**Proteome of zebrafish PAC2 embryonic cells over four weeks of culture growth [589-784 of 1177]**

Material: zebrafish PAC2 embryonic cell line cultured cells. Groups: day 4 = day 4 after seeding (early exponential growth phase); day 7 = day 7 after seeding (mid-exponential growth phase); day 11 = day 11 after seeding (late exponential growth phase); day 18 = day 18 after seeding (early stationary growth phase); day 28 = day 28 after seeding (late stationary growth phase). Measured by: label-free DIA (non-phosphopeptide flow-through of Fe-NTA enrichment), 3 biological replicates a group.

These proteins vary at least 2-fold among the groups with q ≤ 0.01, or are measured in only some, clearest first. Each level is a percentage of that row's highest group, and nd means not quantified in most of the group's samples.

| Gene | Name | day 4 | day 7 | day 11 | day 18 | day 28 |
| --- | --- | --- | --- | --- | --- | --- |
| scd | stearoyl-CoA 9-desaturase | 38 | 91 | 100 | 33 | 45 |
| usp16 | Ubiquitin carboxyl-terminal hydrolase 16 | 100 | 93 | 90 | 50 | 34 |
| gusb | Beta-glucuronidase | 39 | 42 | 46 | 65 | 100 |
| ddx18 | ATP-dependent RNA helicase | 97 | 100 | 65 | 51 | 44 |
| lrrc15 | Leucine rich repeat containing 15 | 100 | 90 | 47 | 38 | 54 |
| pcmtl | Protein-L-isoaspartate O-methyltransferase | 38 | 34 | 43 | 63 | 100 |
| si:ch211-183d21.1 | Si:ch211-183d21.1 | 39 | 46 | 69 | 84 | 100 |
| p4ha2 | procollagen-proline 4-dioxygenase | 41 | 53 | 60 | 87 | 100 |
| scyl3 | Protein-associating with the carboxyl-terminal domain of ezrin | 84 | 97 | 100 | 52 | 43 |
| fbxo2 | F-box only protein 2 | 45 | 41 | 55 | 79 | 100 |
| A0A8M1Q7X2 |  | 100 | 96 | 67 | 33 | 43 |
| txndc9 | Thioredoxin domain-containing protein 9 | 100 | 78 | 63 | 37 | 45 |
| A0A8M2BJG8 |  | 44 | 40 | 65 | 85 | 100 |
| ldlrap1a | Low density lipoprotein receptor adapter protein 1a isoform X1 | 35 | 31 | 59 | 84 | 100 |
| nsun5 | 28S rRNA (Cytosine-C(5))-methyltransferase isoform X2 | 99 | 100 | 74 | 36 | 36 |
| papss1 | 3'-phosphoadenosine 5'-phosphosulfate synthase 1 | 100 | 99 | 69 | 51 | 46 |
| tma7 | Translation machinery-associated protein 7 | 69 | 98 | 100 | 41 | 24 |
| nop2 | 28S rRNA (Cytosine(4447)-C(5))-methyltransferase | 96 | 100 | 71 | 48 | 42 |
| tsr1 | Pre-rRNA-processing protein TSR1 homolog | 99 | 100 | 64 | 46 | 45 |
| dcun1d5 | DCN1-like protein | 100 | 85 | 46 | 37 | 38 |
| nol7 | Nucleolar protein 7 | 89 | 100 | 73 | 47 | 39 |
| uprt | Uracil phosphoribosyltransferase homolog | 91 | 100 | 62 | 43 | 47 |
| acadvl | Very long-chain specific acyl-CoA dehydrogenase, mitochondrial | 62 | 53 | 43 | 82 | 100 |
| tanc1a | Protein TANC1 isoform X2 | 41 | 44 | 67 | 78 | 100 |
| ttc27 | Tetratricopeptide repeat protein 27 | 100 | 92 | 65 | 43 | 43 |
| ireb2 | Iron-responsive element-binding protein 2 | 100 | 94 | 99 | 51 | 43 |
| ubap2b | Ubiquitin-associated protein 2b isoform X1 | 91 | 100 | 72 | 55 | 45 |
| macroh2a1 | Core histone macro-H2A | 50 | 56 | 64 | 90 | 100 |
| cd68 | Macrosialin | 39 | 44 | 50 | 58 | 100 |
| prss59 | Serine protease 16 | 40 | 29 | 58 | 74 | 100 |
| serpinh1b | Serpin H1 | 51 | 43 | 59 | 95 | 100 |
| plpp3 | Phospholipid phosphatase 3 | 42 | 44 | 51 | 71 | 100 |
| mthfd1l | Monofunctional C1-tetrahydrofolate synthase, mitochondrial | 100 | 91 | 46 | 36 | 51 |
| pdap1a | Pdgfa-associated protein 1a | 100 | 88 | 57 | 45 | 40 |
| txndc5 | Thioredoxin domain-containing protein 5 | 47 | 53 | 73 | 95 | 100 |
| colgalt1a | procollagen galactosyltransferase | 42 | 41 | 57 | 89 | 100 |
| dhx30 | ATP-dependent RNA helicase DHX30 | 100 | 72 | 38 | 32 | 30 |
| ugt5c3 | UDP-glucuronosyltransferase | 44 | 51 | 55 | 80 | 100 |
| ezrb | Ezrin | 100 | 88 | 64 | 42 | 45 |
| dnajc8 | DnaJ homolog subfamily C member 8 | 100 | 87 | 82 | 23 | 26 |
| st13 | Hsc70-interacting protein | 48 | 63 | 74 | 93 | 100 |
| golm2 | Protein GOLM2 | 31 | 41 | 66 | 75 | 100 |
| nmd3 | 60S ribosomal export protein NMD3 | 91 | 100 | 61 | 33 | 40 |
| lama1 | Laminin A chain | nd | 33 | 100 | 87 | 100 |
| ipo4 | Importin-4 | 92 | 100 | 71 | 50 | 41 |
| lyplal1 | palmitoyl-protein hydrolase | 29 | 60 | 46 | 100 | 92 |
| A0A8M3BE54 |  | 100 | 73 | 53 | 34 | 46 |
| rims3 | Regulating synaptic membrane exocytosis protein 3 | 45 | 40 | 68 | 88 | 100 |
| pno1 | RNA-binding protein PNO1 | 100 | 91 | 45 | 40 | 44 |
| cdk17 | cyclin-dependent kinase | 36 | 29 | 52 | 100 | 86 |
| sacs2 | Sacsin | 31 | 37 | 58 | 65 | 100 |
| ddx17 | RNA helicase | 40 | 41 | 70 | 100 | 94 |
| A0A8M1RN75 |  | 49 | 47 | 60 | 83 | 100 |
| stradb | Wu:fj77h11 | 90 | 100 | 95 | 44 | 34 |
| A0A8M2B4H6 |  | 94 | 100 | 69 | 46 | 51 |
| A0A8M3ANV3 |  | 86 | 100 | 22 | nd | nd |
| prmt6 | Protein arginine N-methyltransferase 6 | 100 | 89 | 32 | nd | 33 |
| slc25a21 | Mitochondrial 2-oxodicarboxylate carrier | 61 | 44 | 53 | 84 | 100 |
| cse1l | Exportin-2 | 100 | 92 | 70 | 54 | 49 |
| pgm1 | Phosphoglucomutase-1 | 50 | 46 | 70 | 91 | 100 |
| dpp7 | Dipeptidyl peptidase 2 | 32 | 30 | 42 | 59 | 100 |
| nuak1a | non-specific serine/threonine protein kinase | 100 | 87 | nd | 35 | 49 |
| ext1b | Exostosin-1b | 100 | 90 | 59 | 44 | 41 |
| pdcd2 | Programmed cell death 2 | 100 | 90 | 66 | 37 | 25 |
| bop1 | Ribosome biogenesis protein bop1 | 100 | 94 | 70 | 54 | 48 |
| rapgef2b | Rap guanine nucleotide exchange factor 2 | 42 | 46 | 72 | 96 | 100 |
| arhgef15b | Rho guanine nucleotide exchange factor 5 isoform X1 | 100 | 93 | 65 | 46 | 41 |
| adka | Adenosine kinase | 93 | 100 | 77 | 59 | 39 |
| mif | Macrophage migration inhibitory factor | 38 | 67 | 100 | 98 | 93 |
| adpgk | ADP-dependent glucokinase | 47 | 47 | 61 | 92 | 100 |
| prmt1 | type I protein arginine methyltransferase | 100 | 80 | 57 | 38 | 42 |
| abhd14b | Putative protein-lysine deacylase ABHD14B | 51 | 43 | 55 | 85 | 100 |
| peds1b | Transmembrane protein 189 | 100 | 74 | 42 | 32 | 42 |
| cacybp | Calcyclin-binding protein | 100 | 97 | 76 | 49 | 44 |
| kctd12.2 | Potassium channel tetramerisation domain-containing 12.2 | 49 | 45 | 75 | 98 | 100 |
| epha4a | receptor protein-tyrosine kinase | 44 | 46 | 53 | 78 | 100 |
| glula | Glutamine synthetase | 45 | 100 | 78 | 29 | nd |
| ENSBTAP00000001674 |  | 100 | 59 | nd | 29 | 36 |
| lrr1 | Leucine-rich repeat protein 1 | 100 | 85 | 31 | nd | nd |
| fuca2 | Alpha-L-fucosidase | 44 | 36 | 75 | 93 | 100 |
| afap1l2 | Actin filament-associated protein 1-like 2 | 100 | 86 | 61 | 43 | 45 |
| si:ch211-213a13.1 | Carcinoembryonic antigen-related cell adhesion molecule 1 | 35 | 45 | 32 | 67 | 100 |
| prkd2 | Serine/threonine-protein kinase | 48 | 56 | 78 | 88 | 100 |
| caprin1b | Caprin-1b isoform X2 | 100 | 94 | 54 | 45 | 47 |
| gstm.1 | glutathione transferase | 29 | 31 | 50 | 66 | 100 |
| pygma | Alpha-1,4 glucan phosphorylase | 42 | 40 | 58 | 84 | 100 |
| nip7 | 60S ribosome subunit biogenesis protein NIP7 homolog | 100 | 92 | 75 | 47 | 42 |
| arf4b | ADP-ribosylation factor | 87 | 100 | 62 | 36 | 47 |
| wls | Protein wntless homolog | 100 | 80 | 36 | 42 | 44 |
| kif2c | Kinesin-like protein | 100 | 97 | 50 | 36 | 40 |
| ctsc | Dipeptidyl peptidase 1 | 33 | 37 | 47 | 71 | 100 |
| pomk | Protein O-mannose kinase | 35 | 41 | 50 | 84 | 100 |
| stat6 | Signal transducer and activator of transcription | 48 | 50 | 84 | 100 | 99 |
| plxna1b | Plexin-A1 | 100 | 81 | 51 | 45 | 54 |
| ppp4r2b | Serine/threonine-protein phosphatase 4 regulatory subunit 2-B | 100 | 92 | 74 | 56 | 48 |
| A0A8M9P297 |  | 42 | 55 | 100 | 34 | 31 |
| wdr43 | KIAA0007-like protein | 100 | 95 | 57 | 50 | 47 |
| dtymk | Thymidylate kinase | 91 | 100 | 92 | 64 | 46 |
| pmt | phosphoethanolamine N-methyltransferase | 100 | 73 | 71 | 53 | 41 |
| fmnl3 | Formin-like protein 3 | 42 | 23 | 53 | 100 | 98 |
| calub | Calumenin-B | 43 | 55 | 69 | 91 | 100 |
| LOC100333521 | Cathepsin Z | 37 | 38 | 48 | 71 | 100 |
| A0A8M1PZU4 |  | 36 | 34 | 58 | 81 | 100 |
| mrpl13 | Large ribosomal subunit protein uL13m | 100 | 99 | 78 | 45 | 48 |
| fj81b03 | Uncharacterized protein LOC445149 | 100 | 91 | 55 | 35 | 36 |
| mtx3 | Metaxin-3 | nd | 23 | 54 | 77 | 100 |
| nol6 | Nucleolar protein 6 | 91 | 100 | 70 | 59 | 48 |
| capn1 | Calpain-1 catalytic subunit | 51 | 46 | 56 | 95 | 100 |
| gaa2 | Lysosomal alpha-glucosidase isoform X3 | 44 | 34 | 49 | 73 | 100 |
| gja1 | Gap junction alpha-1 protein | 37 | 49 | 62 | 96 | 100 |
| trmt1 | tRNA (guanine(26)-N(2))-dimethyltransferase | 100 | 94 | 70 | 52 | 46 |
| fkbp10b | peptidylprolyl isomerase | 40 | 45 | 69 | 100 | 98 |
| surf2 | Surfeit locus protein 2 | 100 | 93 | 61 | 44 | 37 |
| mcama | Cell surface glycoprotein MUC18 isoform X2 | 39 | 50 | 69 | 90 | 100 |
| lmf2a | Lipase maturation factor | 47 | 45 | 62 | 92 | 100 |
| cdc42bpab | Serine/threonine-protein kinase MRCK alpha | 46 | 47 | 61 | 88 | 100 |
| zgc:171601 | Uncharacterized protein zgc:171601 isoform X1 | 30 | 32 | 52 | 57 | 100 |
| unm_hu7910 | Aspartyl/asparaginyl beta-hydroxylase isoform X3 | 49 | 49 | 58 | 85 | 100 |
| pdpr | Pyruvate dehydrogenase phosphatase regulatory subunit, mitochondrial | 44 | 47 | 58 | 85 | 100 |
| ammecr1 | AMME syndrome candidate gene 1 protein | 100 | 97 | 70 | 62 | 28 |
| slc43a3b | Solute carrier family 43 member 3b | 33 | 27 | 41 | 100 | 82 |
| A0A8M6YZ65 |  | 100 | 79 | 46 | 59 | 58 |
| nle1 | Notchless protein homolog 1 | 100 | 89 | 62 | 51 | 48 |
| heatr3 | HEAT repeat-containing 3 | 100 | 84 | 71 | 49 | 50 |
| pitpnaa | Phosphatidylinositol transfer protein alpha isoform | 100 | 91 | 75 | 55 | 46 |
| dtd1 | D-aminoacyl-tRNA deacylase 1 | 100 | 95 | 76 | 60 | 43 |
| rigi | RNA helicase | 36 | 30 | 46 | 74 | 100 |
| sri | Sorcin | 43 | 68 | 100 | 96 | 98 |
| ogal | protein O-GlcNAcase | 59 | 46 | 66 | 94 | 100 |
| rrp9 | U3 small nucleolar RNA-interacting protein 2 | 100 | 93 | 67 | 43 | 38 |
| pwp2h | PWP2 periodic tryptophan protein homolog (Yeast) | 99 | 100 | 64 | 52 | 49 |
| sept4b | Septin | 48 | 49 | 54 | 86 | 100 |
| rad21b | RAD21 cohesin complex component b | 33 | 34 | 72 | 100 | 99 |
| fkbp7 | peptidylprolyl isomerase | 30 | 39 | 55 | 78 | 100 |
| clpxb | ATP-dependent clpX-like chaperone, mitochondrial | 89 | 100 | 69 | 43 | 51 |
| septin5a | Septin | 100 | 82 | 67 | 41 | 41 |
| pitpnm3 | Membrane-associated phosphatidylinositol transfer protein 3 | 43 | 45 | 75 | 97 | 100 |
| xrcc4 | DNA repair protein XRCC4 | 87 | 100 | 74 | 45 | 42 |
| dhps | Deoxyhypusine synthase | 100 | 99 | 86 | 42 | 39 |
| A0A8M9PWT9 |  | 100 | 69 | 48 | 45 | 43 |
| noc3l | Nucleolar complex protein 3 homolog | 91 | 100 | 75 | 43 | 39 |
| slx9 | Family with sequence similarity 207 member A | 100 | 97 | 81 | 45 | 32 |
| tgfb1b | Transforming growth factor beta | 96 | 100 | 50 | 45 | 44 |
| A0A8M1RTL2 |  | 46 | 52 | 76 | 100 | 82 |
| sfxn3 | Sidoreflexin | 52 | 50 | 61 | 82 | 100 |
| dnaja3b | DnaJ homolog subfamily A member 3, mitochondrial | 69 | 100 | 65 | nd | 24 |
| eci1 | Enoyl-CoA delta isomerase 1, mitochondrial | 47 | 49 | 70 | 85 | 100 |
| akt1 | non-specific serine/threonine protein kinase | 52 | 49 | 69 | 98 | 100 |
| rrp7a | Ribosomal RNA-processing protein 7 homolog A | 100 | 96 | 59 | 36 | 41 |
| sdhb | Succinate dehydrogenase [ubiquinone] iron-sulfur subunit, mitochondrial | 31 | 32 | 47 | 78 | 100 |
| unc45a | Protein unc-45 homolog A | 100 | 79 | 73 | 46 | 38 |
| man2b1 | Alpha-mannosidase | 47 | 46 | 66 | 92 | 100 |
| acap2b | Arf-GAP with coiled-coil, ANK repeat and PH domain-containing protein | 27 | 38 | 59 | 100 | 93 |
| eif6 | Eukaryotic translation initiation factor 6 | 100 | 90 | 66 | 49 | 44 |
| il6st | Interleukin 6 cytokine family signal transduce | 47 | 57 | 88 | 96 | 100 |
| kif23 | Kinesin-like protein | 98 | 100 | 52 | 59 | 36 |
| ampd2a | AMP deaminase | 45 | 45 | 48 | 82 | 100 |
| ifit16 | Interferon-induced protein with tetratricopeptide repeats 16 | 36 | 27 | 48 | 59 | 100 |
| A0A8M9Q1J9 |  | 32 | 45 | 100 | 61 | 38 |
| tsr2 | Pre-rRNA-processing protein TSR2 homolog | 100 | 89 | 53 | 40 | 44 |
| ugt5c1 | UDP-glucuronosyltransferase | 40 | 40 | 49 | 73 | 100 |
| ltv1 | Protein LTV1 homolog | 100 | 75 | 30 | 30 | 38 |
| afg3l1 | Mitochondrial inner membrane m-AAA protease component AFG3L1 | 100 | 88 | 62 | 49 | 47 |
| mfge8b | Milk fat globule EGF and factor V/VIII domain-containing b | 100 | 89 | 42 | 60 | 94 |
| tmem263 | Transmembrane protein 263 | 46 | 58 | 74 | 100 | 95 |
| ikbkg | NF-kappa-B essential modulator | 100 | 100 | 93 | 55 | 46 |
| veph | Ventricular zone-expressed PH domain-containing protein | 48 | 48 | 66 | 83 | 100 |
| frem2b | FRAS1-related extracellular matrix 2b | 40 | 51 | 51 | 72 | 100 |
| ipo7 | Importin-7 | 94 | 100 | 78 | 59 | 49 |
| ythdc2 | RNA helicase | 100 | 82 | 52 | 32 | 49 |
| ENSBTAP00000038799 |  | 100 | 46 | 38 | 50 | 58 |
| ctnnd2b | Catenin delta-2b isoform X6 | 100 | 91 | 74 | 28 | nd |
| dock1 | Dedicator of cytokinesis 1 | 49 | 57 | 69 | 100 | 87 |
| gpc4 | Glypican-4 precursor | 74 | 64 | 49 | 62 | 100 |
| ncam1a | NCAM | 37 | 58 | 72 | 87 | 100 |
| atp2a3 | Calcium-transporting ATPase | 46 | 36 | 61 | 95 | 100 |
| wdr12 | Ribosome biogenesis protein wdr12 | 100 | 91 | 60 | 46 | 46 |
| arhgef1 | Rho guanine nucleotide exchange factor 1 isoform X9 | 48 | 50 | 52 | 75 | 100 |
| slc6a6b | Transporter | 43 | 43 | 100 | 88 | 72 |
| galc | Galactocerebrosidase | 45 | 37 | 45 | 75 | 100 |
| dnajc21 | DnaJ homolog subfamily C member 21 | 95 | 100 | 51 | 42 | 42 |
| pus7 | Pseudouridylate synthase 7 homolog | 98 | 100 | 72 | 53 | 44 |
| ddt | D-dopachrome decarboxylase | 47 | 45 | 70 | 82 | 100 |
| arhgef6 | Rho guanine nucleotide exchange factor 6 isoform X2 | 43 | 54 | 75 | 94 | 100 |
| dip2a | Disco-interacting protein 2 homolog A isoform X1 | 100 | 97 | 43 | 40 | 48 |
| npr2 | Guanylate cyclase | 40 | 54 | 82 | 87 | 100 |
| polr3d | DNA-directed RNA polymerase III subunit RPC4 | 99 | 100 | 62 | 36 | 36 |
| gnai3 | Adenylate cyclase-inhibiting G alpha protein | 47 | 46 | 61 | 84 | 100 |
| lrrc58b | Leucine-rich repeat-containing 58b | 54 | 39 | 29 | 30 | 100 |
| ddc | Aromatic-L-amino-acid decarboxylase | 100 | 95 | 84 | 61 | 47 |
| naprt | Nicotinate phosphoribosyltransferase | 100 | 96 | 56 | 49 | 40 |
| mrpl24 | Large ribosomal subunit protein uL24m | 95 | 100 | 76 | 45 | 58 |
| fosl1a | Fos-related antigen 1a isoform X1 | 100 | 82 | 27 | nd | nd |
| setdb1a | Histone-lysine N-methyltransferase SETDB1-A | 100 | 84 | 79 | 46 | 41 |
| aamp | Angio-associated migratory cell protein | 92 | 100 | 60 | 42 | 44 |
| dhrs1 | Dehydrogenase/reductase (SDR family) member 1 | 50 | 48 | 67 | 88 | 100 |